## Phosphorylation site time course in human pluripotent stem cells differentiating toward cerebral organoids (rows 1–185 of 2229)

Human pluripotent stem cells were sampled at a series of times, from minutes to eight days, after neural differentiation toward cerebral organoids was started. Phosphopeptides were enriched from whole-organoid digests labelled with isobaric tags and fractionated before mass spectrometry. Site-level signals reflect both the amount of the parent protein and how much of it is phosphorylated.

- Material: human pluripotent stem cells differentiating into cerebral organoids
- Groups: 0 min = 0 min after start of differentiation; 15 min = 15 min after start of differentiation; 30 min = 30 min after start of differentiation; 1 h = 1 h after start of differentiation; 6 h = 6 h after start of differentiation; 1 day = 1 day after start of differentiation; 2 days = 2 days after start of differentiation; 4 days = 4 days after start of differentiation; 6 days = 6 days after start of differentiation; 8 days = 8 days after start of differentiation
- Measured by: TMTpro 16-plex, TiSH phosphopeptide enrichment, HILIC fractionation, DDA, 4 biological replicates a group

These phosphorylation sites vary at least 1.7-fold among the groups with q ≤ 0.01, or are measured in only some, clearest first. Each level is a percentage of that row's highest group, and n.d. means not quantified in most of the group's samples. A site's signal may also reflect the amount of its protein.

| Symbol | Residue | Protein id | 0 min | 15 min | 30 min | 1 h | 6 h | 1 day | 2 days | 4 days | 6 days | 8 days |
| --- | --- | --- | --- | --- | --- | --- | --- | --- | --- | --- | --- | --- |
| DMRT3 | S220 | Q9NQL9 | 3 | 3 | 3 | 3 | 2 | 2 | 5 | 22 | 58 | 100 |
| DNMT3B | S113 | Q9UBC3 | 100 | 90 | 80 | 81 | 81 | 50 | 22 | 13 | 9 | 8 |
| GALNT7 | S103 | Q86SF2 | 90 | 91 | 94 | 100 | 84 | 54 | 25 | 13 | 10 | 9 |
| ILDR2 | S400 | Q71H61 | 7 | 7 | 7 | 7 | 7 | 9 | 16 | 56 | 90 | 100 |
| SRGAP3 | S858 | O43295 | 9 | 9 | 10 | 10 | 9 | 12 | 15 | 33 | 68 | 100 |
| SDC2 | S188 | P34741 | 5 | 5 | 5 | 5 | 5 | 10 | 26 | 42 | 90 | 100 |
| DNMT3B | S100 | Q9UBC3 | 93 | 100 | 99 | 99 | 87 | 56 | 29 | 18 | 14 | 13 |
| ZFHX4 | S2553 | Q86UP3 | 9 | 9 | 8 | 9 | 10 | 22 | 49 | 75 | 72 | 100 |
| ZBTB16 | T282 | Q05516 | 9 | 8 | 9 | 9 | 8 | 11 | 30 | 97 | 100 | 84 |
| NES | S680 | P48681 | 10 | 10 | 10 | 10 | 9 | 12 | 25 | 50 | 86 | 100 |
| MEIS1 | S196 | O00470 | 5 | 5 | 5 | 6 | 4 | 7 | 16 | 56 | 100 | 61 |
| ADRA2A | S346 | P08913 | 100 | 86 | 91 | 86 | 77 | 37 | 18 | 10 | 8 | 10 |
| VIM | S214 | P08670 | 7 | 7 | 7 | 7 | 7 | 10 | 18 | 50 | 75 | 100 |
| NES | S325 | P48681 | 9 | 9 | 9 | 9 | 7 | 18 | 44 | 93 | 95 | 100 |
| GAP43 | T107 | P17677 | 3 | 3 | 3 | 3 | 3 | 4 | 4 | 11 | 35 | 100 |
| NES | S905 | P48681 | 13 | 14 | 14 | 13 | 13 | 18 | 31 | 47 | 70 | 100 |
| NES | T315 | P48681 | 10 | 10 | 10 | 9 | 10 | 11 | 26 | 54 | 87 | 100 |
| GAP43 | T181 | P17677 | 6 | 6 | 7 | 7 | 6 | 6 | 6 | 14 | 34 | 100 |
| SYN3 | S455 | O14994 | 99 | 100 | 99 | 97 | 97 | 62 | 40 | 19 | 15 | 14 |
| NES | S320 | P48681 | 13 | 14 | 14 | 14 | 13 | 16 | 31 | 66 | 92 | 100 |
| GOLM1 | S187 | Q8NBJ4 | 100 | 100 | 95 | 90 | 86 | 74 | 28 | 13 | 14 | 13 |
| SYN3 | S447 | O14994 | 99 | 100 | 94 | 98 | 94 | 62 | 36 | 18 | 14 | 16 |
| ZFHX4 | S2718 | Q86UP3 | 10 | 10 | 10 | 9 | 11 | 22 | 46 | 80 | 80 | 100 |
| SHROOM3 | S285 | Q8TF72 | 13 | 12 | 15 | 16 | 13 | 17 | 23 | 61 | 98 | 100 |
| DENND5B | S1076 | Q6ZUT9 | 14 | 15 | 15 | 14 | 13 | 14 | 19 | 57 | 94 | 100 |
| LMOD1 | S135 | P29536 | 16 | 16 | 16 | 16 | 15 | 12 | 10 | 28 | 61 | 100 |
| MAP2 | S821 | P11137 | 11 | 11 | 12 | 13 | 11 | 15 | 17 | 31 | 74 | 100 |
| NEFM | S628 | P07197 | 3 | 3 | 3 | 3 | 3 | 3 | 5 | 10 | 53 | 100 |
| NCAM1 | T798 | P13591 | 10 | 10 | 11 | 10 | 10 | 17 | 26 | 46 | 69 | 100 |
| NEFM | S837 | P07197 | 5 | 5 | 5 | 6 | 5 | 6 | 6 | 14 | 38 | 100 |
| SRGAP3 | S874 | O43295 | 14 | 13 | 14 | 15 | 16 | 17 | 26 | 55 | 72 | 100 |
| NES | S842 | P48681 | 17 | 17 | 17 | 16 | 16 | 20 | 27 | 42 | 67 | 100 |
| VIM | S339 | P08670 | 14 | 13 | 13 | 13 | 14 | 15 | 26 | 46 | 74 | 100 |
| VIT | T380 | Q6UXI7 | 96 | 96 | 99 | 100 | 98 | 70 | 42 | 23 | 15 | 13 |
| ILDR2 | S484 | Q71H61 | 15 | 14 | 14 | 14 | 13 | 19 | 36 | 85 | 99 | 100 |
| NEFM | S685 | P07197 | 3 | 3 | 3 | 3 | 3 | 3 | 3 | 12 | 45 | 100 |
| CABLES2 | S152 | Q9BTV7 | 19 | 19 | 19 | 18 | 22 | 36 | 54 | 74 | 83 | 100 |
| MAP2 | S1347 | P11137 | 10 | 11 | 12 | 10 | 10 | 17 | 23 | 48 | 69 | 100 |
| SOX1 | S325 | O00570 | 11 | 10 | 11 | 10 | 11 | 10 | 19 | 54 | 86 | 100 |
| ANP32B | T244 | Q92688 | 23 | 24 | 24 | 23 | 22 | 23 | 35 | 67 | 88 | 100 |
| PYGO1 | S34 | Q9Y3Y4 | 20 | 20 | 21 | 20 | 21 | 25 | 34 | 55 | 73 | 100 |
| DNMT3B | S110 | Q9UBC3 | 96 | 90 | 90 | 100 | 93 | 55 | 30 | 22 | 17 | 16 |
| ZFP36L1 | S54 | Q07352 | 19 | 18 | 19 | 20 | 20 | 30 | 44 | 69 | 100 | 86 |
| MAP2 | S1155 | P11137 | 19 | 19 | 19 | 19 | 20 | 31 | 34 | 52 | 72 | 100 |
| NAV2 | S1098 | A0A0A0MTL4 | 100 | 88 | 84 | 76 | 83 | 73 | 34 | 13 | 15 | 19 |
| ADGRL3 | S1419 | Q9HAR2 | 18 | 19 | 21 | 20 | 21 | 38 | 59 | 83 | 93 | 100 |
| EPHA7 | Y791 | Q15375 | 15 | 15 | 15 | 14 | 14 | 23 | 34 | 48 | 90 | 100 |
| ARFGEF3 | S1991 | Q5TH69 | 99 | 97 | 98 | 99 | 100 | 80 | 46 | 23 | 20 | 25 |
| FMN2 | S499 | Q9NZ56 | 14 | 14 | 14 | 14 | 12 | 16 | 21 | 40 | 64 | 100 |
| TGOLN2 | S71 | O43493 | 98 | 93 | 94 | 95 | 100 | 71 | 43 | 19 | 19 | 20 |
| PDLIM5 | S228 | Q96HC4 | 21 | 22 | 22 | 21 | 21 | 29 | 44 | 70 | 100 | 96 |
| NES | S768 | P48681 | 21 | 21 | 21 | 22 | 21 | 25 | 46 | 80 | 90 | 100 |
| GPRC5B | S362 | Q9NZH0 | 100 | 100 | 99 | 100 | 89 | 63 | 34 | 20 | 23 | 30 |
| L1TD1 | S518 | Q5T7N2 | 100 | 92 | 90 | 94 | 90 | 50 | 32 | 17 | 14 | 14 |
| L1TD1 | S561 | Q5T7N2 | 88 | 95 | 92 | 100 | 85 | 52 | 32 | 22 | 20 | 21 |
| TMEM132C | S1046 | Q8N3T6 | 10 | 11 | 11 | 10 | 11 | 25 | 52 | 83 | 91 | 100 |
| CARMIL2 | S1120 | Q6F5E8 | 93 | 100 | 95 | 98 | 91 | 66 | 48 | 30 | 21 | 22 |
| KLRG2 | S47 | A4D1S0 | 91 | 100 | 94 | 93 | 78 | 66 | 50 | 27 | 22 | 22 |
| MAPK8IP3 | S585 | Q9UPT6 | 20 | 19 | 21 | 21 | 20 | 20 | 21 | 45 | 72 | 100 |
| COBL | S815 | O75128 | 100 | 97 | 98 | 96 | 80 | 42 | 28 | 25 | 23 | 27 |
| POLR3G | S157 | O15318 | 100 | 91 | 95 | 96 | 90 | 68 | 57 | 40 | 32 | 26 |
| NGFR | T293 | P08138 | 14 | 14 | 14 | 14 | 14 | 16 | 38 | 100 | 91 | 54 |
| CTNND2 | S267 | Q9UQB3 | 19 | 18 | 19 | 19 | 19 | 24 | 39 | 66 | 79 | 100 |
| SOX5 | S382 | P35711 | 19 | 20 | 19 | 18 | 23 | 36 | 61 | 88 | 96 | 100 |
| FOXK1 | S213 | P85037 | 23 | 23 | 23 | 22 | 22 | 29 | 45 | 80 | 86 | 100 |
| GLI3 | S445 | P10071 | 17 | 17 | 17 | 16 | 21 | 38 | 59 | 97 | 88 | 100 |
| SYN3 | S495 | O14994 | 91 | 100 | 95 | 89 | 88 | 72 | 35 | 22 | 19 | 18 |
| TLE4 | S321 | Q04727 | 17 | 17 | 18 | 19 | 21 | 36 | 76 | 92 | 77 | 100 |
| NES | S51 | P48681 | 15 | 13 | 13 | 14 | 13 | 16 | 30 | 78 | 100 | 96 |
| ENAH | S531 | Q8N8S7 | 84 | 66 | 65 | 67 | 100 | 98 | 52 | 19 | 13 | 14 |
| NOC2L | S56 | Q9Y3T9 | 100 | 98 | 96 | 93 | 96 | 75 | 60 | 37 | 32 | 27 |
| PXN | Y118 | P49023 | 21 | 24 | 27 | 25 | 22 | 23 | 29 | 71 | 100 | 94 |
| POU5F1 | S236 | Q01860 | 99 | 96 | 100 | 95 | 90 | 38 | 18 | 15 | 15 | 14 |
| CDK16 | S110 | Q00536 | 16 | 16 | 18 | 17 | 16 | 20 | 27 | 66 | 80 | 100 |
| TMPO | S156 | P42166 | 16 | 18 | 19 | 21 | 17 | 20 | 31 | 54 | 66 | 100 |
| PLCL2 | S71 | Q9UPR0 | 94 | 94 | 100 | 98 | 96 | 84 | 51 | 20 | 21 | 23 |
| LMOD1 | S555 | P29536 | 23 | 23 | 22 | 22 | 21 | 18 | 16 | 37 | 69 | 100 |
| TGOLN2 | S351 | O43493 | 90 | 90 | 95 | 98 | 100 | 90 | 57 | 31 | 27 | 23 |
| DDX21 | S89 | Q9NR30 | 100 | 99 | 98 | 97 | 93 | 87 | 74 | 51 | 39 | 31 |
| FOXO3 | S253 | O43524 | 23 | 21 | 21 | 24 | 23 | 29 | 36 | 49 | 81 | 100 |
| C6orf132 | S260 | Q5T0Z8 | 93 | 97 | 100 | 100 | 84 | 67 | 42 | 27 | 19 | 18 |
| MAPK8IP3 | S365 | Q9UPT6 | 19 | 19 | 19 | 19 | 20 | 18 | 20 | 40 | 66 | 100 |
| CDC42BPG | S1462 | Q6DT37 | 96 | 99 | 99 | 100 | 87 | 73 | 52 | 28 | 24 | 28 |
| NES | S548 | P48681 | 28 | 27 | 27 | 26 | 27 | 34 | 58 | 82 | 100 | 98 |
| LRP2 | S4616 | P98164 | 24 | 24 | 24 | 24 | 27 | 42 | 65 | 89 | 100 | 97 |
| NES | T338 | P48681 | 16 | 17 | 16 | 15 | 15 | 19 | 38 | 49 | 78 | 100 |
| NEFL | S472 | P07196 | 12 | 12 | 11 | 12 | 11 | 11 | 11 | 19 | 48 | 100 |
| ZNF185 | S64 | O15231 | 18 | 17 | 20 | 20 | 17 | 22 | 16 | 39 | 69 | 100 |
| VCL | S346 | P18206 | 21 | 21 | 21 | 21 | 20 | 19 | 18 | 40 | 75 | 100 |
| IRX2 | S203 | Q9BZI1 | 100 | 89 | 97 | 90 | 83 | 67 | 42 | 24 | 15 | 11 |
| TJP2 | S441 | Q9UDY2 | 97 | 100 | 99 | 97 | 92 | 75 | 55 | 31 | 27 | 25 |
| SOX5 | T131 | P35711 | 16 | 20 | 20 | 20 | 21 | 33 | 58 | 81 | 79 | 100 |
| L1TD1 | T575 | Q5T7N2 | 93 | 100 | 93 | 100 | 91 | 63 | 38 | 25 | 20 | 19 |
| IRX2 | S186 | Q9BZI1 | 96 | 91 | 100 | 89 | 82 | 65 | 41 | 24 | 15 | 15 |
| CCDC92 | S278 | Q53HC0 | 14 | 13 | 13 | 14 | 13 | 22 | 36 | 50 | 61 | 100 |
| SYT6 | S216 | Q5T7P8 | 99 | 83 | 90 | 89 | 100 | 75 | 37 | 24 | 16 | 12 |
| FMN2 | S295 | Q9NZ56 | 16 | 16 | 16 | 17 | 16 | 19 | 23 | 41 | 66 | 100 |
| NES | S934 | P48681 | 27 | 27 | 29 | 29 | 27 | 34 | 50 | 77 | 89 | 100 |
| CDK14 | S112 | O94921 | 24 | 25 | 24 | 25 | 27 | 42 | 56 | 72 | 82 | 100 |
| SDC2 | S187 | P34741 | 10 | 9 | 11 | 10 | 10 | 15 | 37 | 57 | 92 | 100 |
| NAV1 | S579 | Q8NEY1 | 20 | 23 | 22 | 22 | 25 | 31 | 42 | 100 | 95 | 89 |
| MAP1B | S995 | P46821 | 28 | 27 | 28 | 28 | 28 | 34 | 51 | 68 | 77 | 100 |
| GAB2 | S210 | Q9UQC2 | 26 | 26 | 27 | 28 | 28 | 49 | 72 | 88 | 100 | 100 |
| C6orf132 | S275 | Q5T0Z8 | 100 | 97 | 97 | 92 | 100 | 81 | 57 | 38 | 31 | 28 |
| NHERF1 | S280 | O14745 | 89 | 97 | 100 | 91 | 85 | 74 | 49 | 34 | 31 | 31 |
| HTATSF1 | S387 | O43719 | 26 | 19 | 20 | 22 | 23 | 26 | 36 | 70 | 100 | 76 |
| KLC1 | S162 | Q07866 | 13 | 14 | 14 | 14 | 13 | 14 | 12 | 23 | 43 | 100 |
| GNAS | S98 | H0Y7Z6 | 100 | 97 | 92 | 98 | 98 | 56 | 22 | 14 | 13 | 13 |
| SOX5 | S439 | P35711 | 28 | 27 | 28 | 28 | 31 | 43 | 68 | 84 | 96 | 100 |
| GLI3 | S664 | P10071 | 26 | 25 | 25 | 26 | 29 | 44 | 70 | 96 | 100 | 97 |
| KIAA0101 | S45 | H0YKX3 | 76 | 72 | 67 | 67 | 89 | 95 | 100 | 43 | 28 | 22 |
| VIM | S430 | P08670 | 23 | 23 | 24 | 22 | 22 | 34 | 61 | 68 | 91 | 100 |
| NES | S471 | P48681 | 25 | 25 | 26 | 27 | 26 | 31 | 45 | 82 | 99 | 100 |
| MAP2 | T1649 | P11137 | 20 | 21 | 23 | 23 | 23 | 29 | 36 | 52 | 73 | 100 |
| SHANK2 | S301 | H7C1X5 | 100 | 99 | 97 | 100 | 95 | 66 | 48 | 31 | 28 | 28 |
| TJP2 | S702 | Q9UDY2 | 98 | 100 | 95 | 96 | 97 | 71 | 55 | 33 | 28 | 27 |
| MAP2 | S833 | P11137 | 10 | 11 | 12 | 11 | 12 | 17 | 25 | 46 | 69 | 100 |
| RAI1 | T1136 | Q7Z5J4 | 20 | 20 | 19 | 20 | 23 | 35 | 60 | 96 | 100 | 95 |
| TMPO | T74 | P42166 | 28 | 26 | 25 | 26 | 35 | 37 | 47 | 61 | 79 | 100 |
| SOX3 | S380 | P41225 | 31 | 29 | 29 | 31 | 30 | 34 | 47 | 75 | 86 | 100 |
| VIM | S56 | P08670 | 13 | 12 | 13 | 13 | 12 | 19 | 48 | 67 | 79 | 100 |
| EPS8L2 | S217 | Q9H6S3 | 96 | 97 | 97 | 100 | 94 | 80 | 51 | 34 | 26 | 24 |
| ZSCAN10 | S208 | Q96SZ4 | 97 | 97 | 100 | 98 | 86 | 71 | 48 | 31 | 26 | 30 |
| SCRIB | S1508 | A0A0G2JNZ2 | 15 | 17 | 16 | 19 | 17 | 19 | 21 | 51 | 91 | 100 |
| SORBS2 | S278 | O94875 | 97 | 97 | 94 | 87 | 100 | 95 | 47 | 22 | 25 | 30 |
| ZFP36L1 | S92 | Q07352 | 17 | 14 | 16 | 18 | 19 | 26 | 34 | 50 | 100 | 83 |
| COMMD3-BMI1 | S459 | R4GMX3 | 25 | 23 | 25 | 27 | 22 | 30 | 42 | 73 | 90 | 100 |
| MAP2 | T1154 | P11137 | 21 | 21 | 22 | 22 | 23 | 30 | 38 | 50 | 69 | 100 |
| MAP2 | S1555 | P11137 | 25 | 24 | 25 | 24 | 26 | 29 | 38 | 66 | 75 | 100 |
| KIAA1217 | T68 | Q5T5P2 | 18 | 18 | 18 | 18 | 21 | 22 | 24 | 62 | 100 | 100 |
| MAP2 | T427 | P11137 | 26 | 28 | 28 | 27 | 28 | 32 | 36 | 51 | 76 | 100 |
| SYN3 | S484 | O14994 | 96 | 100 | 99 | 99 | 96 | 68 | 52 | 31 | 29 | 27 |
| NRG1 | S229 | F6RJN6 | 22 | 23 | 22 | 22 | 25 | 61 | 100 | 97 | 95 | 71 |
| ZSCAN10 | S322 | Q96SZ4 | 86 | 98 | 100 | 82 | 83 | 66 | 46 | 25 | 21 | 22 |
| VCL | S721 | P18206 | 34 | 30 | 33 | 33 | 29 | 28 | 20 | 58 | 100 | 86 |
| SOX5 | S370 | P35711 | 27 | 29 | 29 | 29 | 34 | 45 | 57 | 100 | 95 | 98 |
| ZNF516 | S16 | Q92618 | 37 | 35 | 36 | 36 | 39 | 51 | 79 | 100 | 95 | 96 |
| MTCL1 | S1679 | Q9Y4B5 | 82 | 71 | 60 | 72 | 90 | 100 | 71 | 29 | 20 | 21 |
| ARHGEF17 | S79 | Q96PE2 | 23 | 24 | 24 | 23 | 24 | 31 | 44 | 58 | 81 | 100 |
| NUCB1 | S369 | Q02818 | 100 | 99 | 96 | 94 | 97 | 81 | 49 | 29 | 25 | 27 |
| CFL2 | S3 | Q9Y281 | 29 | 25 | 24 | 23 | 31 | 29 | 32 | 44 | 65 | 100 |
| SORBS2 | T277 | O94875 | 92 | 90 | 95 | 90 | 100 | 90 | 49 | 24 | 24 | 32 |
| MAPT | S721 | P10636 | 21 | 20 | 20 | 21 | 19 | 18 | 19 | 29 | 48 | 100 |
| VRTN | S303 | Q9H8Y1 | 90 | 88 | 81 | 100 | 82 | 64 | 33 | 29 | 25 | 18 |
| TANC2 | S1476 | Q9HCD6 | 27 | 24 | 27 | 23 | 21 | 23 | 32 | 59 | 95 | 100 |
| RAI1 | S1191 | Q7Z5J4 | 18 | 18 | 18 | 19 | 20 | 35 | 70 | 97 | 98 | 100 |
| LRP2 | T4612 | P98164 | 26 | 25 | 26 | 26 | 28 | 45 | 72 | 88 | 96 | 100 |
| LARP7 | T338 | Q4G0J3 | 32 | 31 | 32 | 30 | 32 | 37 | 61 | 92 | 100 | 90 |
| DACT3 | T270 | Q96B18 | 31 | 31 | 28 | 31 | 29 | 23 | 28 | 50 | 71 | 100 |
| MAP2 | T1616 | P11137 | 28 | 28 | 28 | 27 | 29 | 37 | 42 | 57 | 79 | 100 |
| L1TD1 | S496 | Q5T7N2 | 87 | 98 | 100 | 90 | 81 | 53 | 38 | 31 | 24 | 25 |
| RIF1 | T2242 | Q5UIP0 | 100 | 88 | 84 | 90 | 98 | 90 | 62 | 41 | 36 | 31 |
| MAP1B | S1793 | P46821 | 29 | 30 | 31 | 30 | 32 | 40 | 52 | 66 | 78 | 100 |
| HMBOX1 | S170 | Q6NT76 | 28 | 30 | 29 | 29 | 31 | 37 | 42 | 65 | 97 | 100 |
| NES | S1577 | P48681 | 27 | 27 | 25 | 26 | 28 | 31 | 50 | 78 | 96 | 100 |
| EPB41 | S664 | P11171 | 19 | 22 | 23 | 22 | 21 | 37 | 50 | 63 | 90 | 100 |
| HP1BP3 | T51 | Q5SSJ5 | 36 | 36 | 36 | 35 | 37 | 41 | 50 | 72 | 88 | 100 |
| ATF3 | T162 | P18847 | 15 | 18 | 18 | 19 | 19 | 19 | 15 | 29 | 68 | 100 |
| CTTNBP2 | S1542 | Q8WZ74 | 74 | 90 | 74 | 70 | 77 | 100 | 59 | 34 | 21 | 18 |
| TMCC3 | S216 | Q9ULS5 | 21 | 21 | 23 | 22 | 22 | 30 | 42 | 68 | 77 | 100 |
| SHROOM3 | S1173 | Q8TF72 | 22 | 23 | 24 | 24 | 21 | 27 | 35 | 57 | 96 | 100 |
| SYNE2 | S4108 | Q8WXH0 | 30 | 32 | 33 | 32 | 36 | 49 | 62 | 81 | 77 | 100 |
| RAX | S112 | Q9Y2V3 | 14 | 16 | 15 | 16 | 16 | 39 | 100 | 93 | 89 | 46 |
| BCORL1 | S1476 | Q5H9F3 | 31 | 31 | 30 | 28 | 35 | 59 | 100 | 90 | 65 | 50 |
| MAP1B | T1949 | P46821 | 23 | 23 | 23 | 22 | 22 | 29 | 39 | 48 | 59 | 100 |
| NEFM | S620 | P07197 | 6 | 7 | 7 | 7 | 6 | 6 | 8 | 13 | 57 | 100 |
| CARD11 | S512 | Q9BXL7 | 95 | 100 | 93 | 95 | 77 | 54 | 47 | 26 | 24 | 24 |
| TMEM74 | S127 | Q96NL1 | 19 | 19 | 20 | 18 | 21 | 42 | 100 | 79 | 44 | 26 |
| NOC2L | S49 | Q9Y3T9 | 99 | 99 | 99 | 98 | 100 | 84 | 68 | 52 | 41 | 35 |
| GTF2F1 | S377 | P35269 | 93 | 100 | 93 | 85 | 90 | 77 | 55 | 38 | 36 | 28 |
| DSG2 | S680 | Q14126 | 95 | 96 | 96 | 94 | 100 | 97 | 60 | 33 | 26 | 32 |
| MAP4K5 | S335 | Q9Y4K4 | 31 | 33 | 37 | 39 | 32 | 43 | 63 | 80 | 100 | 92 |
| MAP1B | S1378 | P46821 | 27 | 28 | 29 | 28 | 27 | 32 | 39 | 53 | 69 | 100 |
| MAP1B | T1503 | P46821 | 26 | 26 | 28 | 26 | 27 | 30 | 39 | 50 | 82 | 100 |
| NPY1R | S368 | P25929 | 93 | 100 | 97 | 95 | 94 | 80 | 52 | 30 | 26 | 26 |
| HOMER3 | T243 | Q9NSC5 | 14 | 15 | 16 | 16 | 15 | 15 | 13 | 21 | 39 | 100 |
| MAGI2 | S1126 | Q86UL8 | 97 | 100 | 89 | 92 | 87 | 76 | 38 | 25 | 27 | 32 |
| RRBP1 | T225 | Q9P2E9 | 100 | 96 | 95 | 89 | 88 | 72 | 66 | 43 | 37 | 33 |
| LLGL2 | S965 | Q6P1M3 | 100 | 100 | 98 | 98 | 92 | 87 | 79 | 68 | 42 | 32 |
| SRGAP3 | S908 | O43295 | 23 | 25 | 25 | 25 | 24 | 27 | 36 | 44 | 67 | 100 |
| RALGAPA2 | T715 | Q2PPJ7 | 18 | 18 | 19 | 20 | 17 | 25 | 36 | 53 | 91 | 100 |
| FAM110A | S189 | Q9BQ89 | 13 | 14 | 14 | 13 | 12 | 11 | 13 | 49 | 100 | 73 |
| RIF1 | S1454 | Q5UIP0 | 100 | 98 | 100 | 97 | 94 | 84 | 68 | 44 | 37 | 34 |
| CSDE1 | S514 | O75534 | 98 | 100 | 96 | 95 | 95 | 53 | 34 | 27 | 27 | 27 |
| NPIPA5 | S165 | E9PKD4 | 89 | 96 | 100 | 100 | 85 | 88 | 64 | 37 | 30 | 23 |

Sites on pluripotency-associated proteins, including two DNMT3B serines, fall, mostly from day 1 onward. Sites on neural progenitor and neuronal proteins climb toward day 8, including several nestin sites, GAP43, NEFM, MAP2 and NCAM1. Some of these late changes may reflect rising levels of the proteins themselves, so they need not indicate altered phosphorylation stoichiometry.